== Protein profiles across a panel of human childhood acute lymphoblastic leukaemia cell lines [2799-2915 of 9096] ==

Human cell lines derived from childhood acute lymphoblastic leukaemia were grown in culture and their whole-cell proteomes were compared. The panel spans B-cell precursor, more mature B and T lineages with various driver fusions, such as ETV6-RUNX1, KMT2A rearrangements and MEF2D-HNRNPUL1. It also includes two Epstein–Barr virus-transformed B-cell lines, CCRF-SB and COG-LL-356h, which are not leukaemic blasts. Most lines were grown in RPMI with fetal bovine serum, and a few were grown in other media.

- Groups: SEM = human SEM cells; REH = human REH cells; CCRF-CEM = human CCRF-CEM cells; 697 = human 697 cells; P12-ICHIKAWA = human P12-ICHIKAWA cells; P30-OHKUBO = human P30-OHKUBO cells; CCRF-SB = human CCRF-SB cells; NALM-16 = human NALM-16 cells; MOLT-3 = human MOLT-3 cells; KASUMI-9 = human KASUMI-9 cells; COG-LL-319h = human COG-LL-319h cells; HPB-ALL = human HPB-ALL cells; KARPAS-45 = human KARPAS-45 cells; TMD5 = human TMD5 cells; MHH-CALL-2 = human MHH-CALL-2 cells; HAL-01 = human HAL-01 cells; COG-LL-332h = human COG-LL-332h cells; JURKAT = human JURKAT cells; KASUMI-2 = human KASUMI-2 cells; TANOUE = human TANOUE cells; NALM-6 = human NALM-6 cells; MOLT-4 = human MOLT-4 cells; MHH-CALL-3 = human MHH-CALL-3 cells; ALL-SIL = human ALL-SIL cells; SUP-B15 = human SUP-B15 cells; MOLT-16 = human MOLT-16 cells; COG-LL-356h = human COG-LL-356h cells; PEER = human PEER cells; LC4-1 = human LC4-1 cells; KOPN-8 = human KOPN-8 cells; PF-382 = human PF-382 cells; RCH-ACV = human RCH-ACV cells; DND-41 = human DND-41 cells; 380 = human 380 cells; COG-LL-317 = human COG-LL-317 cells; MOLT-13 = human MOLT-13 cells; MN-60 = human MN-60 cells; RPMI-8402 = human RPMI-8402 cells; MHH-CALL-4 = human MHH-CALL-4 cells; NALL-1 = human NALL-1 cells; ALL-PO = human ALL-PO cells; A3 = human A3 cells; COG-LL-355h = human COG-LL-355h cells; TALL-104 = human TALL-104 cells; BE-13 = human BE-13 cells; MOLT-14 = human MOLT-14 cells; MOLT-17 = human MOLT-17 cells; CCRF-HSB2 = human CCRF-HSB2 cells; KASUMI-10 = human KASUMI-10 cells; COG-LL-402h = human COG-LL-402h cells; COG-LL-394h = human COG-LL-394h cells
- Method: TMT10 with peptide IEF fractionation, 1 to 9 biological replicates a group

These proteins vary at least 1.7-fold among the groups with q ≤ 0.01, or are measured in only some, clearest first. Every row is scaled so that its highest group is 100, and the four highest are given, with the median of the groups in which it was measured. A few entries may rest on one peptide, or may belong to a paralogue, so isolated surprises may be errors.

DNA replication complex GINS protein PSF1 (GINS1): COG-LL-319h (100), DND-41 (94), KOPN-8 (93), MOLT-3 (92), median of 51 (70); Bromodomain-containing protein 3 (BRD3): KARPAS-45 (100), COG-LL-317 (94), PF-382 (94), 380 (93), median of 51 (74); Microtubule organization protein AKNA (AKNA): TALL-104 (100), KOPN-8 (74), CCRF-SB (69), COG-LL-317 (65), median of 51 (44); histone deacetylase 8 (HDAC8): ALL-PO (100), LC4-1 (75), KASUMI-10 (69), TMD5 (69), median of 51 (50); Kidney mitochondrial carrier protein 1 (SLC25A30): SUP-B15 (100), COG-LL-355h (92), ALL-PO (81), TMD5 (63), median of 51 (23); IST1 homolog (IST1): COG-LL-402h (100), RCH-ACV (61), PF-382 (55), COG-LL-355h (53), median of 51 (38); N-glycosylase/DNA lyase (OGG1): PEER (100), TALL-104 (90), ALL-SIL (81), KARPAS-45 (77), median of 51 (52); SET domain containing 1B, histone lysine methyltransferase (SETD1B): KASUMI-10 (100), P12-ICHIKAWA (97), COG-LL-394h (94), 380 (92), median of 51 (68); NADP-dependent malic enzyme (ME1): COG-LL-356h (100), CCRF-SB (88), SEM (54), BE-13 (28), median of 51 (12); ADP-ribosylation factor-like protein 15 (ARL15): BE-13 (100), TALL-104 (84), 697 (81), PEER (79), median of 51 (51); Ubiquitin-fold modifier 1 (UFM1): TANOUE (100), TALL-104 (57), MN-60 (56), COG-LL-356h (51), median of 51 (38); Annexin A11 (ANXA11): COG-LL-394h (100), TALL-104 (78), NALL-1 (66), MHH-CALL-4 (64), median of 51 (42); Thrombospondin-1 (THBS1): KASUMI-10 (100), ALL-PO (86), MHH-CALL-4 (76), COG-LL-355h (71), median of 51 (20); Disintegrin and metalloproteinase domain-containing protein 15 (ADAM15): ALL-PO (100), NALL-1 (97), TANOUE (91), KASUMI-10 (75), median of 51 (50); Leucine-rich repeat-containing protein 38 (LRRC38): MOLT-4 (100), 697 (94), DND-41 (90), CCRF-CEM (79), median of 38 (18); Teashirt homolog 1 (TSHZ1): NALM-16 (100), HPB-ALL (95), DND-41 (73), KARPAS-45 (68), median of 51 (46); Cofilin-2 (CFL2): MN-60 (100), TANOUE (97), 697 (67), CCRF-SB (62), median of 51 (38); Protein kinase C-binding protein NELL1 (NELL1): KASUMI-9 (100), RCH-ACV (100), COG-LL-402h (97), 697 (92), median of 42 (10); TBC1 domain family member 2A (TBC1D2): TALL-104 (100), COG-LL-394h (80), A3 (70), CCRF-CEM (66), median of 51 (36); Ubiquitin carboxyl-terminal hydrolase isozyme L3 (UCHL3): MN-60 (100), TANOUE (81), NALL-1 (75), MOLT-17 (73), median of 51 (54); Histone-lysine N-methyltransferase 2D (KMT2D): ALL-PO (100), P12-ICHIKAWA (95), RPMI-8402 (94), NALM-6 (90), median of 51 (76).
Histone H1.4 (H1-4): DND-41 (100), TALL-104 (85), COG-LL-319h (78), 380 (77), median of 51 (62); DNA topoisomerase I, mitochondrial (TOP1MT): TANOUE (100), SUP-B15 (86), MN-60 (82), MOLT-3 (80), median of 51 (46); Cartilage-associated protein (CRTAP): ALL-PO (100), NALM-16 (99), 697 (94), SUP-B15 (84), median of 51 (65); Glutamine--fructose-6-phosphate aminotransferase [isomerizing] 1 (GFPT1): SEM (100), MOLT-16 (100), TANOUE (96), P30-OHKUBO (91), median of 51 (60); Fatty acid synthase (FASN): 697 (100), SUP-B15 (93), SEM (84), MOLT-14 (84), median of 51 (58); MAP7 domain-containing protein 3 (MAP7D3): REH (100), COG-LL-402h (94), MOLT-4 (94), COG-LL-319h (91), median of 51 (71); Cytoplasmic phosphatidylinositol transfer protein 1 (PITPNC1): NALM-16 (100), COG-LL-402h (71), KASUMI-2 (70), MHH-CALL-3 (46), median of 51 (24); immunoglobulin heavy constant delta (IGHD): COG-LL-319h (100), TANOUE (77), KOPN-8 (73), COG-LL-402h (41), median of 46 (8); Hereditary hemochromatosis protein (HFE): NALL-1 (100), COG-LL-355h (83), MHH-CALL-4 (82), CCRF-HSB2 (75), median of 51 (29); Eukaryotic translation initiation factor 4E type 3 (EIF4E3): TALL-104 (100), HAL-01 (56), LC4-1 (45), NALL-1 (34), median of 29 (13); Programmed cell death protein 2-like (PDCD2L): A3 (100), PEER (77), TANOUE (68), BE-13 (65), median of 51 (46); Y-box-binding protein 3 (YBX3): JURKAT (100), MOLT-14 (82), 380 (79), CCRF-CEM (77), median of 51 (49); Kynurenine formamidase (AFMID): MHH-CALL-2 (100), ALL-SIL (95), TANOUE (95), RPMI-8402 (88), median of 51 (44); F-box only protein 25 (FBXO25): MOLT-3 (100), MOLT-13 (52), MOLT-4 (38), A3 (35), median of 51 (15); Gasdermin-D (GSDMD): MOLT-3 (100), MOLT-13 (80), COG-LL-394h (77), MOLT-14 (77), median of 51 (56); EH domain-containing protein 3 (EHD3): COG-LL-402h (100), TALL-104 (63), SUP-B15 (54), NALM-16 (50), median of 51 (26); Tyrosine-protein phosphatase non-receptor type 2 (PTPN2): COG-LL-402h (100), KARPAS-45 (97), JURKAT (91), HPB-ALL (88), median of 51 (60); V-type proton ATPase subunit d 1 (ATP6V0D1): COG-LL-394h (100), TALL-104 (94), COG-LL-355h (89), KASUMI-10 (68), median of 51 (48); Tartrate-resistant acid phosphatase type 5 (ACP5): COG-LL-356h (100), CCRF-SB (64), PEER (35), BE-13 (34), median of 21 (11); 2'-5'-oligoadenylate synthase-like protein (OASL): TALL-104 (100), CCRF-SB (61), COG-LL-356h (58), MOLT-16 (39), median of 51 (8); chromosome 7 open reading frame 50 (C7orf50): A3 (100), PEER (85), JURKAT (81), CCRF-SB (74), median of 51 (56).
Peroxisome proliferator-activated receptor delta (PPARD): KASUMI-10 (100), TALL-104 (61), RPMI-8402 (61), REH (51), median of 51 (33); Disks large-associated protein 4 (DLGAP4): TALL-104 (100), BE-13 (90), COG-LL-355h (86), PEER (75), median of 51 (51); Phosphatidate cytidylyltransferase, mitochondrial (TAMM41): MN-60 (100), RPMI-8402 (62), MHH-CALL-2 (51), COG-LL-402h (50), median of 51 (38); Electroneutral sodium bicarbonate exchanger 1 (SLC4A8): MOLT-13 (100), RPMI-8402 (76), MOLT-14 (74), LC4-1 (70), median of 47 (24); Zinc finger protein 709 (ZNF709): RPMI-8402 (100), P30-OHKUBO (84), KASUMI-9 (82), MHH-CALL-3 (76), median of 50 (47); ATP-dependent 6-phosphofructokinase, platelet type (PFKP): MOLT-17 (100), A3 (88), COG-LL-332h (87), JURKAT (84), median of 51 (62); Neudesin (NENF): RPMI-8402 (100), MHH-CALL-3 (90), 697 (77), DND-41 (74), median of 51 (53); Growth arrest-specific protein 1 (GAS1): COG-LL-394h (100), MHH-CALL-4 (49), SEM (34), DND-41 (31), median of 45 (13); ArfGAP with GTPase domain, ankyrin repeat and PH domain 3 (AGAP3): 697 (100), SUP-B15 (90), HAL-01 (88), CCRF-SB (74), median of 51 (39); Ribosomal protein S6 kinase alpha-1 (RPS6KA1): TALL-104 (100), MN-60 (56), KASUMI-10 (50), CCRF-SB (49), median of 49 (28); Adenine nucleotide translocase lysine N-methyltransferase (ANTKMT): MOLT-16 (100), TANOUE (83), KASUMI-10 (75), KOPN-8 (73), median of 51 (38); Ras-responsive element-binding protein 1 (RREB1): KASUMI-10 (100), COG-LL-394h (90), MHH-CALL-4 (83), MHH-CALL-2 (79), median of 51 (58); Palmitoyltransferase ZDHHC21 (ZDHHC21): COG-LL-356h (100), CCRF-SB (81), NALM-16 (76), TALL-104 (66), median of 49 (28); ATPase MORC2 (MORC2): REH (100), 380 (87), TANOUE (83), MHH-CALL-3 (83), median of 51 (58); Receptor-transporting protein 4 (RTP4): COG-LL-394h (100), MOLT-14 (70), MHH-CALL-4 (64), HPB-ALL (62), median of 41 (38); Wnt ligand secretion mediator (WLS): KASUMI-2 (100), SUP-B15 (98), RCH-ACV (70), KOPN-8 (62), median of 51 (16); Sphingosine 1-phosphate receptor 4 (S1PR4): TALL-104 (100), RPMI-8402 (77), ALL-SIL (69), CCRF-CEM (68), median of 51 (42); Tumor protein D52 (TPD52): SUP-B15 (100), MN-60 (93), CCRF-SB (67), JURKAT (62), median of 51 (39); Mechanosensitive cation channel TMEM63A (TMEM63A): COG-LL-355h (100), ALL-PO (72), TMD5 (65), COG-LL-402h (61), median of 51 (41); F-box/LRR-repeat protein 18 (FBXL18): MN-60 (100), CCRF-SB (87), PEER (86), TALL-104 (83), median of 51 (56); Zinc finger and BTB domain-containing protein 8A (ZBTB8A): RPMI-8402 (100), 697 (61), NALM-6 (60), JURKAT (57), median of 51 (35).
Periaxin (PRX): NALL-1 (100), LC4-1 (90), MHH-CALL-2 (50), P30-OHKUBO (48), median of 47 (12); ras homolog family member C (RHOC): TALL-104 (100), CCRF-HSB2 (66), BE-13 (46), COG-LL-332h (42), median of 51 (20); Intraflagellar transport protein 43 homolog (IFT43): JURKAT (100), LC4-1 (68), MOLT-14 (57), PF-382 (56), median of 48 (25); LIM domain-containing protein 2 (LIMD2): TALL-104 (100), COG-LL-356h (80), HPB-ALL (79), KOPN-8 (78), median of 51 (42); Translationally-controlled tumor protein (TPT1): TANOUE (100), JURKAT (57), COG-LL-332h (53), A3 (53), median of 51 (39); Serine/threonine-protein phosphatase 6 regulatory ankyrin repeat subunit B (ANKRD44): KASUMI-10 (100), MN-60 (51), COG-LL-394h (48), COG-LL-332h (44), median of 39 (16); glucosamine (UDP-N-acetyl)-2-epimerase/N-acetylmannosamine kinase (GNE): P30-OHKUBO (100), MOLT-3 (96), PF-382 (91), JURKAT (90), median of 51 (65); Alpha-(1,6)-fucosyltransferase (FUT8): NALM-16 (100), COG-LL-332h (90), BE-13 (84), COG-LL-356h (78), median of 51 (55); Zinc finger protein 217 (ZNF217): LC4-1 (100), P30-OHKUBO (96), KARPAS-45 (88), MHH-CALL-2 (79), median of 51 (52); Homocysteine-responsive endoplasmic reticulum-resident ubiquitin-like domain member 1 protein (HERPUD1): MN-60 (100), CCRF-SB (62), COG-LL-356h (51), TANOUE (49), median of 51 (31); Beta-1,4-galactosyltransferase 1 (B4GALT1): NALM-6 (100), COG-LL-356h (99), CCRF-SB (77), SUP-B15 (65), median of 51 (41); Endophilin-B2 (SH3GLB2): COG-LL-355h (100), REH (48), COG-LL-394h (47), RPMI-8402 (44), median of 51 (29); Piezo-type mechanosensitive ion channel component 1 (PIEZO1): SUP-B15 (100), NALL-1 (97), PEER (97), BE-13 (93), median of 51 (57); Arylsulfatase K (ARSK): KARPAS-45 (100), RPMI-8402 (88), A3 (72), PEER (72), median of 51 (47); Transmembrane protein 87A (TMEM87A): SUP-B15 (100), ALL-PO (74), KARPAS-45 (68), MHH-CALL-2 (67), median of 51 (51); Attractin (ATRN): TALL-104 (100), COG-LL-402h (76), COG-LL-317 (70), CCRF-CEM (66), median of 51 (41); Melanoma-associated antigen D4 (MAGED4): A3 (100), JURKAT (51), COG-LL-355h (44), PF-382 (42), median of 40 (8); GrpE protein homolog 2, mitochondrial (GRPEL2): TANOUE (100), 697 (93), HAL-01 (76), LC4-1 (72), median of 51 (50); Kelch repeat and BTB domain-containing protein 7 (KBTBD7): TANOUE (100), MOLT-4 (62), COG-LL-394h (61), MOLT-3 (57), median of 51 (41); FH1/FH2 domain-containing protein 3 (FHOD3): CCRF-SB (100), KASUMI-2 (40), MOLT-3 (26), NALM-16 (22), median of 49 (5); A-kinase anchor protein 9 (AKAP9): 697 (100), COG-LL-402h (92), COG-LL-319h (85), TALL-104 (82), median of 51 (52).
Ras and Rab interactor-like protein (RINL): TALL-104 (100), CCRF-SB (64), CCRF-HSB2 (58), KOPN-8 (55), median of 51 (34); 5'-deoxynucleotidase HDDC2 (HDDC2): COG-LL-394h (100), MN-60 (99), MHH-CALL-4 (88), COG-LL-355h (84), median of 51 (59); Hippocalcin-like protein 1 (HPCAL1): CCRF-HSB2 (100), ALL-PO (87), SUP-B15 (86), MHH-CALL-4 (81), median of 51 (43); Ras-related protein Rab-20 (RAB20): 697 (100), COG-LL-394h (94), NALM-6 (91), REH (77), median of 51 (47); Transmembrane and coiled-coil domain-containing protein 3 (TMCO3): COG-LL-355h (100), CCRF-SB (99), COG-LL-356h (91), NALL-1 (84), median of 51 (54); Testis-specific Y-encoded-like protein 5 (TSPYL5): JURKAT (100), PF-382 (63), REH (57), A3 (50), median of 33 (10); Kazrin (KAZN): NALM-6 (100), DND-41 (26), JURKAT (21), 697 (16), median of 37 (5); Intraflagellar transport protein 80 homolog (IFT80): MOLT-14 (100), 380 (97), MHH-CALL-2 (92), MHH-CALL-4 (88), median of 51 (53); Proteasome maturation protein (POMP): PF-382 (100), DND-41 (85), COG-LL-332h (85), KARPAS-45 (75), median of 51 (44); Tumor necrosis factor receptor superfamily member 16 (NGFR): SUP-B15 (100), KOPN-8 (30), REH (13), MHH-CALL-3 (10), median of 50 (4); Thiosulfate:glutathione sulfurtransferase (TSTD1): TALL-104 (100), COG-LL-394h (83), MOLT-14 (80), MHH-CALL-2 (78), median of 51 (45); GDP-L-fucose synthase (GFUS): TALL-104 (100), MHH-CALL-4 (82), COG-LL-394h (81), NALM-16 (67), median of 51 (47); Activin receptor type-1B (ACVR1B): TALL-104 (100), CCRF-HSB2 (92), COG-LL-317 (86), P12-ICHIKAWA (83), median of 51 (45); Phosphatidylinositol N-acetylglucosaminyltransferase subunit P (PIGP): KASUMI-10 (100), CCRF-SB (92), PEER (91), COG-LL-356h (88), median of 51 (45); nucleolin (NCL): TANOUE (100), MN-60 (82), MOLT-4 (73), SEM (67), median of 50 (49); Zinc finger protein 486 (ZNF486): 697 (100), COG-LL-402h (97), KASUMI-9 (96), LC4-1 (89), median of 50 (60); Ras GTPase-activating protein 3 (RASA3): MHH-CALL-4 (100), KOPN-8 (92), KASUMI-10 (90), CCRF-HSB2 (89), median of 51 (61); Phosphatidate phosphatase LPIN1 (LPIN1): MN-60 (100), COG-LL-394h (98), SEM (90), ALL-PO (83), median of 51 (48); Protein diaphanous homolog 1 (DIAPH1): TALL-104 (100), A3 (91), NALL-1 (87), CCRF-HSB2 (82), median of 51 (51); protein phosphatase 2 regulatory subunit B'gamma (PPP2R5C): SEM (100), BE-13 (26), CCRF-CEM (19), MN-60 (16), median of 44 (12); Protein tyrosine phosphatase domain-containing protein 1 (PTPDC1): JURKAT (100), HPB-ALL (85), MOLT-3 (84), REH (83), median of 51 (58).
Ankyrin repeat and sterile alpha motif domain-containing protein 1B (ANKS1B): RCH-ACV (100), COG-LL-319h (93), KASUMI-2 (87), COG-LL-402h (87), median of 46 (12); Ras-related protein Rap-2b (RAP2B): PEER (100), CCRF-HSB2 (88), KASUMI-10 (86), COG-LL-394h (86), median of 51 (53); Testican-2 (SPOCK2): COG-LL-317 (100), ALL-SIL (50), TALL-104 (46), CCRF-HSB2 (43), median of 47 (6); Fatty acyl-CoA reductase 2 (FAR2): SUP-B15 (100), CCRF-CEM (93), MOLT-17 (74), MOLT-16 (73), median of 51 (33); Constitutive coactivator of PPAR-gamma-like protein 2 (FAM120C): KASUMI-10 (100), NALM-16 (96), ALL-PO (85), ALL-SIL (76), median of 51 (47); Malonate--CoA ligase ACSF3, mitochondrial (ACSF3): MN-60 (100), P12-ICHIKAWA (63), BE-13 (60), COG-LL-317 (58), median of 51 (33); NF-kappa-B inhibitor-interacting Ras-like protein 1 (NKIRAS1): TALL-104 (100), COG-LL-332h (99), A3 (94), MN-60 (91), median of 51 (61); Ras-related protein Rab-3A (RAB3A): MN-60 (100), A3 (98), NALM-6 (96), REH (95), median of 51 (58); Tripartite motif-containing protein 44 (TRIM44): SEM (100), RPMI-8402 (76), COG-LL-319h (68), P30-OHKUBO (66), median of 51 (44); BEN domain-containing protein 5 (BEND5): COG-LL-319h (100), 697 (97), MHH-CALL-3 (84), MHH-CALL-4 (78), median of 51 (57); Matrix metalloproteinase-25 (MMP25): TALL-104 (100), HAL-01 (71), MHH-CALL-4 (66), COG-LL-317 (15), median of 26 (10); Protein argonaute-1 (AGO1): COG-LL-394h (100), COG-LL-355h (92), TALL-104 (86), COG-LL-402h (82), median of 51 (58).